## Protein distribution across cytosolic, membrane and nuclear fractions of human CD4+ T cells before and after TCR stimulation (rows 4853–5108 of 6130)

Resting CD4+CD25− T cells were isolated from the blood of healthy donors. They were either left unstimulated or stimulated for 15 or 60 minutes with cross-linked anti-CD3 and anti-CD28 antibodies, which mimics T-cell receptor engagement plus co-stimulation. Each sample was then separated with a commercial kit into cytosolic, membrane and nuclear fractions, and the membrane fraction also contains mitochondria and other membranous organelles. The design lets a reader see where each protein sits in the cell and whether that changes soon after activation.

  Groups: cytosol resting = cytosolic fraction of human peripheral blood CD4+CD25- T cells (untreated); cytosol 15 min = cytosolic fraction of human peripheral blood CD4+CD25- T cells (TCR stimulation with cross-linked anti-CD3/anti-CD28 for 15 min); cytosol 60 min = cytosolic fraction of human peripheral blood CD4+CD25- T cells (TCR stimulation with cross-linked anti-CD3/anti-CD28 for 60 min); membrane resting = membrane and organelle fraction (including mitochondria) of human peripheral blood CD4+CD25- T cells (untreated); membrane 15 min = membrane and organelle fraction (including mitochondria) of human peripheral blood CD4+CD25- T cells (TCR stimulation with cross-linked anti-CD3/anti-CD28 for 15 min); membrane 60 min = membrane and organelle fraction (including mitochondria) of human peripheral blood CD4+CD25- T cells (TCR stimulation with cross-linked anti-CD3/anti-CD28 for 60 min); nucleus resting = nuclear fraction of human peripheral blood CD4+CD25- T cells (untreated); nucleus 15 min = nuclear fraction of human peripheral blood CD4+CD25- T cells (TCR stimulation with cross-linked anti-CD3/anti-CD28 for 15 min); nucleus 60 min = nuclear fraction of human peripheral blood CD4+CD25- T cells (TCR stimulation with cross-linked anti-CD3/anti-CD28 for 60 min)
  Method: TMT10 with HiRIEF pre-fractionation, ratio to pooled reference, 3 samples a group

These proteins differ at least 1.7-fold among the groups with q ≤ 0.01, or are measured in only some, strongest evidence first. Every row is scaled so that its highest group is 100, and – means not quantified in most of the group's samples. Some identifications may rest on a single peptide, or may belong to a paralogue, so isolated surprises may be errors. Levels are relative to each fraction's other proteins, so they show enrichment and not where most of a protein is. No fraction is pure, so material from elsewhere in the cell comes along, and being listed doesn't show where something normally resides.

gene name	name	cytosol resting	cytosol 15 min	cytosol 60 min	membrane resting	membrane 15 min	membrane 60 min	nucleus resting	nucleus 15 min	nucleus 60 min
RNASEH2A	Ribonuclease H2 subunit A	100	97	100	61	58	57	38	43	37
WDR81	WD repeat domain 81	97	100	100	55	55	53	45	44	55
NCKIPSD	NCK-interacting protein with SH3 domain	99	90	100	47	44	42	69	60	81
PPP4C	Serine/threonine-protein phosphatase 4 catalytic subunit	95	97	98	98	100	90	50	48	48
ENSP00000410815.1		51	48	39	37	37	29	80	55	100
PRKCH	Protein kinase C eta type	63	50	49	85	88	100	45	41	38
MGAT4A	Alpha-1,3-mannosyl-glycoprotein 4-beta-N-acetylglucosaminyltransferase A	41	38	37	91	88	100	48	50	42
SURF6	Surfeit locus protein 6	37	35	33	47	50	46	90	75	100
EHBP1L1	EH domain-binding protein 1-like protein 1	96	100	99	91	84	86	53	48	54
FKBPL	FK506-binding protein-like	95	100	97	42	37	38	32	29	36
ZNF646	Zinc finger protein 646	27	28	29	34	39	39	100	66	87
CCDC124	Coiled-coil domain-containing protein 124	64	65	69	35	37	36	75	87	100
CLASP1	CLIP-associating protein 1	83	78	81	43	41	40	84	76	100
RBM33	RNA-binding protein 33	38	36	42	88	86	94	93	100	99
C17orf75	chromosome 17 open reading frame 75	95	100	97	62	61	58	44	41	43
SPART	Spartin	82	87	90	100	90	99	43	50	41
RIN1	Ras and Rab interactor 1	100	92	87	39	43	38	31	31	50
DOHH	deoxyhypusine hydroxylase/monooxygenase	94	98	100	36	36	34	63	42	62
PCBD1	Pterin-4-alpha-carbinolamine dehydratase	93	100	92	43	46	41	38	36	47
SHPK	Sedoheptulokinase	96	95	100	41	38	36	31	32	34
CD40LG	CD40 ligand	49	36	41	78	85	100	36	47	38
GNL3L	Guanine nucleotide-binding protein-like 3-like protein	43	41	43	70	70	68	92	82	100
RB1CC1	RB1-inducible coiled-coil protein 1	100	99	96	62	59	61	46	42	51
CAND2	Cullin-associated NEDD8-dissociated protein 2	97	100	94	29	33	27	69	52	55
POGLUT3	Protein O-glucosyltransferase 3	44	40	40	100	97	96	48	48	43
DUS2	tRNA-dihydrouridine(20) synthase [NAD(P)+]-like	95	100	96	86	82	84	57	52	40
GON4L	GON-4-like protein	37	39	41	31	31	31	67	58	100
DDX3X	DEAD-box helicase 3, X-linked	100	96	98	47	50	46	76	75	92
ERVK3-1	endogenous retrovirus group K3 member 1	84	77	100	31	28	28	61	42	43
TMOD3	Tropomodulin-3	88	91	93	48	45	44	91	84	100
TSC2	Tuberin	92	93	100	46	44	39	51	42	72
ALG14	UDP-N-acetylglucosamine transferase subunit ALG14	28	29	39	87	84	100	50	48	37
SLC35E1	solute carrier family 35 member E1	29	34	33	97	78	100	53	69	56
ZDHHC5	Palmitoyltransferase ZDHHC5	43	41	41	89	93	100	72	73	83
PDE7A	High affinity 3',5'-cyclic-AMP phosphodiesterase 7A	90	100	93	36	34	31	35	39	26
LMTK2	Serine/threonine-protein kinase LMTK2	41	38	38	85	88	100	60	60	66
WWP1	NEDD4-like E3 ubiquitin-protein ligase WWP1	54	56	53	39	42	43	83	68	100
TUBGCP2	Gamma-tubulin complex component 2	57	62	66	38	37	39	80	85	100
FKBP3	Peptidyl-prolyl cis-trans isomerase FKBP3	99	100	98	56	57	53	41	40	49
ATP5F1A	ATP synthase F(1) complex subunit alpha, mitochondrial	40	27	25	94	87	100	43	49	29
TOR2A	Torsin-2A	34	34	36	100	97	98	59	53	55
MRPL4	mitochondrial ribosomal protein L4	33	41	34	100	97	98	59	60	71
CYP2U1	Cytochrome P450 2U1	32	27	30	82	90	100	39	44	32
TTC7A	Tetratricopeptide repeat protein 7A	46	45	48	100	87	100	76	68	80
GBA1	Lysosomal acid glucosylceramidase	36	33	31	92	80	100	44	46	42
CNOT1	CCR4-NOT transcription complex subunit 1	100	99	98	61	62	64	47	47	50
DOCK5	Dedicator of cytokinesis protein 5	80	100	91	35	36	31	42	42	72
MTRR	Methionine synthase reductase	89	100	86	24	24	21	22	25	22
EDEM1	ER degradation-enhancing alpha-mannosidase-like protein 1	31	29	30	94	89	100	68	67	60
ZNF101	Zinc finger protein 101	40	37	41	61	63	66	75	69	100
NLRC3	NLR family CARD domain-containing protein 3	93	100	99	89	80	78	41	54	40
VPS45	vacuolar protein sorting 45 homolog	53	53	57	91	87	100	45	46	46
TTC9C	Tetratricopeptide repeat protein 9C	79	74	100	57	58	63	42	33	44
KATNB1	Katanin p80 WD40 repeat-containing subunit B1	100	98	93	45	44	39	34	33	35
ZNF593	Zinc finger protein 593	42	41	41	60	59	61	78	76	100
ANKLE2	Ankyrin repeat and LEM domain-containing protein 2	39	37	37	85	93	100	53	53	49
SLAIN2	SLAIN motif-containing protein 2	52	54	48	35	37	35	85	79	100
ABCF2	ATP-binding cassette sub-family F member 2	96	100	98	43	43	41	53	48	57
RPL8	Large ribosomal subunit protein uL2	100	97	100	57	54	53	50	44	53
SNRPD1	Small nuclear ribonucleoprotein Sm D1	40	41	37	42	42	42	85	67	100
NDUFAF5	NADH:ubiquinone oxidoreductase complex assembly factor 5	25	24	23	97	87	100	30	34	32
MRPS12	Small ribosomal subunit protein uS12m	17	19	21	87	100	87	76	76	70
SIT1	Signaling threshold-regulating transmembrane adapter 1	38	40	43	89	90	100	48	49	42
SGK3	Serine/threonine-protein kinase Sgk3	90	100	100	40	40	37	35	37	49
ZNF76	zinc finger protein 76	39	34	39	71	69	72	100	81	94
LAMTOR5	late endosomal/lysosomal adaptor, MAPK and MTOR activator 5	34	32	37	90	97	100	78	74	80
FAM120B	Constitutive coactivator of peroxisome proliferator-activated receptor gamma	100	100	98	71	70	71	51	46	55
DEPDC5	GATOR1 complex protein DEPDC5	69	72	75	42	43	40	79	70	100
STK26	serine/threonine protein kinase 26	98	100	96	46	44	43	39	39	38
ZNF207	BUB3-interacting and GLEBS motif-containing protein ZNF207	20	21	19	39	30	32	99	88	100
SYTL3	Synaptotagmin-like protein 3	40	44	53	95	85	100	65	71	75
MTG1	mitochondrial ribosome associated GTPase 1	40	41	31	85	92	100	55	64	69
PFKFB4	6-phosphofructo-2-kinase/fructose-2,6-bisphosphatase 4	92	85	100	39	46	38	23	44	53
RALB	Ras-related protein Ral-B	31	29	34	97	98	100	48	54	49
TTC19	Tetratricopeptide repeat protein 19, mitochondrial	37	32	31	92	88	100	51	41	53
B4GALT3	Beta-1,4-galactosyltransferase 3	23	20	22	83	74	100	53	53	74
IGFLR1	IGF-like family receptor 1	33	39	36	90	85	100	47	61	47
HLA-DQA1	HLA class II histocompatibility antigen, DQ alpha 1 chain	34	34	33	70	77	78	84	79	100
PTAR1	Protein prenyltransferase alpha subunit repeat-containing protein 1	100	95	95	42	40	38	88	57	95
PLA2G15	Lysosomal phospholipase A and acyltransferase	94	100	92	62	63	78	36	37	35
BTN3A2	Butyrophilin subfamily 3 member A2	33	33	34	92	98	100	43	46	35
EPHA4	EPH receptor A4	43	38	40	90	97	100	51	50	45
CNOT7	CCR4-NOT transcription complex subunit 7	98	96	100	50	46	41	42	38	50
ARHGAP27	Rho GTPase activating protein 27	100	94	85	44	42	43	39	29	41
PRCC	Proline-rich protein PRCC	40	39	38	60	59	65	86	85	100
ATG14	Beclin 1-associated autophagy-related key regulator	77	88	86	95	94	100	49	43	37
TRBV15	T cell receptor beta variable 15	26	31	28	97	91	100	67	60	59
ZC3H8	zinc finger CCCH-type containing 8	38	45	44	60	57	61	100	86	89
SH3BP5L	SH3 domain-binding protein 5-like	100	100	100	60	57	54	52	42	50
ACOT7	Cytosolic acyl coenzyme A thioester hydrolase	94	100	83	30	33	27	25	25	33
LONP1	lon peptidase 1, mitochondrial	25	26	23	100	88	91	72	67	82
SH3GLB2	Endophilin-B2	94	96	100	84	82	82	44	44	43
EMC8	ER membrane protein complex subunit 8	46	43	42	92	89	100	58	60	70
DNAAF10	Dynein axonemal assembly factor 10	98	100	95	60	52	45	46	42	51
LAMTOR2	Ragulator complex protein LAMTOR2	40	37	37	90	97	100	66	67	71
PAAF1	Proteasomal ATPase-associated factor 1	91	100	99	41	45	36	31	32	32
ATP6AP1	V-type proton ATPase subunit S1	32	37	33	100	85	90	51	49	38
DMAC1	Distal membrane-arm assembly complex protein 1	21	20	19	100	49	74	58	37	38
TRAF7	E3 ubiquitin-protein ligase TRAF7	91	100	92	53	53	54	33	30	39
CD38	ADP-ribosyl cyclase/cyclic ADP-ribose hydrolase 1	37	40	43	90	86	100	47	56	49
ARAP2	Arf-GAP with Rho-GAP domain, ANK repeat and PH domain-containing protein 2	100	94	95	48	50	47	72	69	90
NELFB	Negative elongation factor B	48	47	52	85	84	96	91	100	96
PFDN4	Prefoldin subunit 4	89	91	100	33	33	28	35	31	38
HLA-C	HLA class I histocompatibility antigen, C alpha chain	32	23	31	59	46	55	83	71	100
TTC33	Tetratricopeptide repeat protein 33	84	85	97	92	96	100	45	44	40
KBTBD4	Kelch repeat and BTB domain-containing protein 4	100	99	100	52	51	52	46	40	51
FUNDC2	FUN14 domain-containing protein 2	38	43	34	100	89	94	53	55	55
C15orf41	chromosome 15 open reading frame 41	85	100	90	38	26	41	20	23	34
RAB19	Ras-related protein Rab-19	64	66	65	100	97	99	46	45	39
ULK3	Serine/threonine-protein kinase ULK3	96	100	96	33	30	31	31	25	34
QTRT2	Queuine tRNA-ribosyltransferase accessory subunit 2	100	95	93	59	57	58	39	42	35
PPP1R8	Nuclear inhibitor of protein phosphatase 1	44	47	47	46	46	47	95	91	100
BAP1	Ubiquitin carboxyl-terminal hydrolase BAP1	31	29	37	63	63	66	87	70	100
FLAD1	FAD synthase	75	82	78	94	91	100	39	50	50
AP3M1	AP-3 complex subunit mu-1	98	95	100	49	48	42	48	40	47
UCHL5	Ubiquitin carboxyl-terminal hydrolase isozyme L5	95	100	97	50	51	48	62	57	71
PSMD7	26S proteasome non-ATPase regulatory subunit 7	95	98	100	59	52	55	44	45	57
MTOR	Serine/threonine-protein kinase mTOR	100	100	96	66	67	72	49	49	58
MARK2	microtubule affinity regulating kinase 2	67	67	70	48	45	46	94	86	100
DCAF11	DDB1- and CUL4-associated factor 11	98	93	100	75	67	69	49	46	42
ORAI1	Calcium release-activated calcium channel protein 1	41	35	43	100	89	98	73	62	81
ENY2	Transcription and mRNA export factor ENY2	38	38	39	49	47	49	95	80	100
PLD2	Phospholipase D2	35	38	29	66	65	73	57	38	100
UTS2	Urotensin-2	45	51	48	97	100	99	54	47	45
TUBGCP3	Gamma-tubulin complex component 3	60	62	61	43	42	43	79	70	100
NUP214	Nuclear pore complex protein Nup214	65	70	66	34	33	31	100	85	95
KEAP1	Kelch-like ECH-associated protein 1	100	95	92	41	41	40	44	47	57
RPP30	Ribonuclease P protein subunit p30	39	44	42	54	51	53	80	88	100
BICD2	Protein bicaudal D homolog 2	100	100	93	59	55	63	44	41	45
C8orf33	UPF0488 protein C8orf33	98	100	100	53	47	45	81	71	89
RAB5IF	GEL complex subunit OPTI	17	17	19	100	96	98	40	39	37
GNL2	Nucleolar GTP-binding protein 2	44	42	44	65	64	72	100	82	98
ZNF451	E3 SUMO-protein ligase ZNF451	39	38	42	41	39	42	83	76	100
ATP1B1	Sodium/potassium-transporting ATPase subunit beta-1	29	28	31	85	82	100	53	51	74
DYNLL2	Dynein light chain 2, cytoplasmic	71	70	71	46	46	45	82	81	100
GNS	N-acetylglucosamine-6-sulfatase	99	100	92	59	59	68	48	45	54
LIN54	Protein lin-54 homolog	43	41	43	76	74	80	79	94	100
SRGAP2	SLIT-ROBO Rho GTPase activating protein 2	97	98	100	65	59	56	46	46	48
KIFBP	KIF-binding protein	41	42	43	100	93	100	46	44	40
HIRIP3	HIRA-interacting protein 3	65	65	65	96	100	98	49	48	49
HERC5	E3 ISG15--protein ligase HERC5	100	98	96	44	50	49	52	41	59
ZNF24	Zinc finger protein 24	38	37	40	78	80	92	85	100	82
MARCHF5	E3 ubiquitin-protein ligase MARCHF5	37	31	33	95	90	100	35	35	33
RPL3L	Ribosomal protein uL3-like	95	100	87	35	44	39	47	33	57
IGFALS	Insulin-like growth factor-binding protein complex acid labile subunit	46	54	52	41	42	41	84	74	100
YIPF5	Protein YIPF5	20	18	21	100	67	92	45	51	35
TOM1L2	TOM1-like protein 2	85	88	100	37	37	33	35	33	61
RPL5	Large ribosomal subunit protein uL18	95	98	100	53	51	48	61	50	63
DENND4B	DENN domain-containing protein 4B	94	99	100	50	48	45	46	44	51
ATG2A	Autophagy-related protein 2 homolog A	90	100	90	43	37	32	26	35	33
SMG1	Serine/threonine-protein kinase SMG1	100	99	96	53	51	53	52	44	56
PIK3IP1	Phosphoinositide-3-kinase-interacting protein 1	49	55	47	100	90	100	39	49	45
RELB	Transcription factor RelB	95	100	89	44	47	38	45	43	52
EEIG2	EEIG family member 2	34	35	35	39	42	40	100	87	99
SCAMP4	Secretory carrier-associated membrane protein 4	37	33	33	93	93	100	61	75	83
AKAP11	A-kinase anchor protein 11	91	95	100	71	70	69	41	46	39
SLC30A5	Proton-coupled zinc antiporter SLC30A5	22	28	23	80	92	100	34	35	21
FDFT1	Squalene synthase	43	40	38	95	94	100	62	59	54
HAUS3	HAUS augmin-like complex subunit 3	98	100	95	45	46	43	47	48	53
PLS3	Plastin-3	77	79	85	25	31	19	26	21	100
COG4	component of oligomeric golgi complex 4	98	100	97	94	95	94	46	52	56
MSH6	DNA mismatch repair protein Msh6	97	92	96	93	99	100	56	53	44
HLA-G	HLA class I histocompatibility antigen, alpha chain G	33	33	37	98	100	95	45	46	41
MKRN1	E3 ubiquitin-protein ligase makorin-1	97	100	97	56	57	54	43	34	48
KCTD10	BTB/POZ domain-containing adapter for CUL3-mediated RhoA degradation protein 3	100	98	96	67	65	62	50	47	46
RASA3	Ras GTPase-activating protein 3	44	44	40	50	49	57	84	84	100
GPR183	G-protein coupled receptor 183	31	35	36	75	75	100	49	53	49
KLHL36	Kelch-like protein 36	100	97	94	69	73	79	49	41	48
CFDP1	Craniofacial development protein 1	100	97	96	62	63	67	51	46	48
ZNF213	Zinc finger protein 213	30	34	37	54	48	58	100	89	92
NEIL2	Endonuclease 8-like 2	39	42	40	42	48	41	88	82	100
RPAP2	Putative RNA polymerase II subunit B1 CTD phosphatase RPAP2	99	100	96	51	48	48	45	43	56
RPL4	Large ribosomal subunit protein uL4	96	100	96	50	46	46	52	41	46
USP48	Ubiquitin carboxyl-terminal hydrolase 48	46	44	47	65	63	72	98	82	100
YTHDF3	YTH N6-methyladenosine RNA binding protein 3	89	100	93	69	70	68	46	47	52
MYCBP	c-Myc-binding protein	82	83	80	100	96	96	52	52	53
STIM2	Stromal interaction molecule 2	33	38	33	88	99	100	60	58	52
ANKZF1	tRNA endonuclease ANKZF1	100	96	98	47	46	46	47	45	62
CTDP1	RNA polymerase II subunit A C-terminal domain phosphatase	99	99	100	93	95	95	54	56	51
RALGAPB	Ral GTPase-activating protein subunit beta	94	100	94	44	46	39	48	38	43
RAD9A	Cell cycle checkpoint control protein RAD9A	87	94	100	70	60	67	27	46	36
PPP1CB	Serine/threonine-protein phosphatase PP1-beta catalytic subunit	99	98	100	48	46	42	78	75	100
STAP1	Signal-transducing adaptor protein 1	98	100	99	36	36	34	31	38	44
MFSD6	Major facilitator superfamily domain-containing protein 6	38	33	30	93	83	100	46	55	39
HSPA13	Heat shock 70 kDa protein 13	37	39	34	100	92	99	48	51	68
PTPN9	protein tyrosine phosphatase, non-receptor type 9	90	100	93	70	66	65	41	41	40
NKIRAS2	NFKB inhibitor interacting Ras like 2	100	95	97	49	47	46	39	43	51
MRPL27	mitochondrial ribosomal protein L27	47	46	39	94	88	100	63	58	65
NAA80	N-alpha-acetyltransferase 80	95	100	89	34	35	34	29	30	31
NCOR1	nuclear receptor corepressor 1	16	16	26	36	37	40	92	100	52
SNX3	Sorting nexin-3	100	94	100	60	60	61	47	44	50
PIKFYVE	1-phosphatidylinositol 3-phosphate 5-kinase	93	99	100	50	48	43	47	44	44
AKAP10	A-kinase anchoring protein 10	92	96	100	38	41	37	49	47	78
DOCK11	dedicator of cytokinesis 11	37	41	36	50	48	58	81	75	100
DOCK11	Dedicator of cytokinesis protein 11	43	45	43	63	61	65	100	81	95
RAB34	Ras-related protein Rab-34	46	49	46	86	91	100	53	47	43
TICAM1	TIR domain-containing adapter molecule 1	91	100	85	39	33	34	31	26	26
DNAJA2	DnaJ homolog subfamily A member 2	93	94	100	70	65	65	44	43	45
MAP7D1	MAP7 domain-containing protein 1	99	100	99	51	49	47	46	48	56
CBX3	Chromobox protein homolog 3	49	47	51	89	94	92	99	94	100
CLEC2B	C-type lectin domain family 2 member B	34	31	36	88	87	100	48	48	36
TBL1XR1	F-box-like/WD repeat-containing protein TBL1XR1	44	47	45	53	52	56	87	91	100
DCUN1D5	DCN1-like protein 5	96	98	100	82	79	88	50	56	58
DPAGT1	UDP-N-acetylglucosamine--dolichyl-phosphate N-acetylglucosaminephosphotransferase	33	28	32	81	93	100	50	54	54
FLOT2	Flotillin-2	42	43	43	59	74	67	85	100	85
SMARCE1	SWI/SNF related, matrix associated, actin dependent regulator of chromatin, subfamily e, member 1	20	19	20	38	36	33	62	57	100
GOLGA1	Golgin subfamily A member 1	45	52	49	97	100	100	55	47	42
CTDNEP1	CTD nuclear envelope phosphatase 1	45	42	44	95	82	100	56	59	59
RPA1	Replication protein A 70 kDa DNA-binding subunit	100	97	99	57	57	59	55	52	61
BPNT2	Golgi-resident adenosine 3',5'-bisphosphate 3'-phosphatase	32	34	33	84	90	100	55	54	35
FAM50B	family with sequence similarity 50 member B	43	42	42	42	43	47	100	79	93
SHKBP1	SH3KBP1 binding protein 1	37	35	41	44	40	44	90	96	100
USP13	Ubiquitin carboxyl-terminal hydrolase 13	88	93	100	36	37	33	39	50	73
CNOT3	CCR4-NOT transcription complex subunit 3	96	90	100	66	62	64	43	44	50
CASP4	Caspase-4	96	100	93	71	68	64	44	45	55
PPIP5K1	diphosphoinositol pentakisphosphate kinase 1	94	96	100	20	25	20	21	20	24
ARHGAP17	Rho GTPase-activating protein 17	94	93	97	100	93	95	53	55	57
FBXO22	F-box only protein 22	93	100	92	33	34	31	45	33	54
RIOK3	RIO kinase 3	79	83	82	39	42	41	73	59	100
SUGP1	SURP and G-patch domain-containing protein 1	49	47	49	84	84	93	100	99	96
EIF6	Eukaryotic translation initiation factor 6	100	95	95	44	46	44	50	43	49
HAUS6	HAUS augmin like complex subunit 6	95	96	100	48	50	48	50	52	59
COG2	Conserved oligomeric Golgi complex subunit 2	93	89	100	87	86	81	49	47	46
PDCD10	programmed cell death 10	96	100	96	54	47	47	47	48	59
ARF4	ADP-ribosylation factor 4	99	100	97	46	46	45	38	41	45
ELAC2	Zinc phosphodiesterase ELAC protein 2	84	82	84	99	100	99	48	51	46
EXOSC7	Exosome complex component RRP42	45	48	42	71	75	73	83	82	100
YTHDC2	3'-5' RNA helicase YTHDC2	95	100	100	52	52	51	78	74	96
LRRFIP2	Leucine-rich repeat flightless-interacting protein 2	97	100	95	46	47	44	68	63	88
RFT1	RFT1 homolog	31	32	34	93	85	100	54	45	24
IFIT3	Interferon-induced protein with tetratricopeptide repeats 3	100	98	98	32	33	27	34	32	42
CTDSP1	CTD small phosphatase 1	35	40	40	86	79	100	41	46	34
TSPYL2	Testis-specific Y-encoded-like protein 2	75	71	73	37	41	39	98	70	100
LIMK2	LIM domain kinase 2	87	96	100	51	52	46	55	49	54
VAV3	Guanine nucleotide exchange factor VAV3	100	97	93	36	30	29	25	24	27
ICAM1	Intercellular adhesion molecule 1	32	33	33	88	89	100	51	47	41
PPP1R12C	protein phosphatase 1 regulatory subunit 12C	93	100	79	28	27	25	23	18	22
RUFY1	RUN and FYVE domain-containing protein 1	90	93	92	99	100	95	52	49	57
CLTB	Clathrin light chain B	100	99	99	80	86	83	52	50	53
RBM12	RNA-binding protein 12	100	97	97	89	90	93	52	52	56
MKNK2	MAP kinase-interacting serine/threonine-protein kinase 2	100	99	85	28	27	23	37	35	45
BSDC1	BSD domain-containing protein 1	93	98	94	100	91	96	44	49	43
ADCY7	Adenylate cyclase type 7	42	39	42	90	89	100	68	67	55
HERC3	HECT and RLD domain containing E3 ubiquitin protein ligase 3	100	99	98	50	41	45	34	33	39
SQSTM1	Sequestosome-1	94	100	89	52	55	51	47	41	48
RXRB	Retinoic acid receptor RXR-beta	38	39	37	62	60	67	82	93	100
MAP3K1	Mitogen-activated protein kinase kinase kinase 1	100	96	98	44	46	42	35	39	44
G6PD	glucose-6-phosphate dehydrogenase	96	100	98	34	34	28	31	41	50
EIF1AD	eukaryotic translation initiation factor 1A domain containing	100	94	93	31	33	32	62	29	59
TIMM17B	Mitochondrial import inner membrane translocase subunit Tim17-B	29	28	22	92	92	100	37	30	46
CRTC1	CREB regulated transcription coactivator 1	97	87	100	26	35	37	27	29	31
SEC13	Protein SEC13 homolog	100	95	90	40	40	37	59	50	71
ASPSCR1	Tether containing UBX domain for GLUT4	99	100	94	48	45	42	37	35	37
SH3GLB1	Endophilin-B1	82	82	87	100	95	100	51	49	46
NELFE	Negative elongation factor E	45	44	50	87	87	92	93	98	100
QSOX2	Sulfhydryl oxidase 2	31	35	31	88	86	100	36	43	27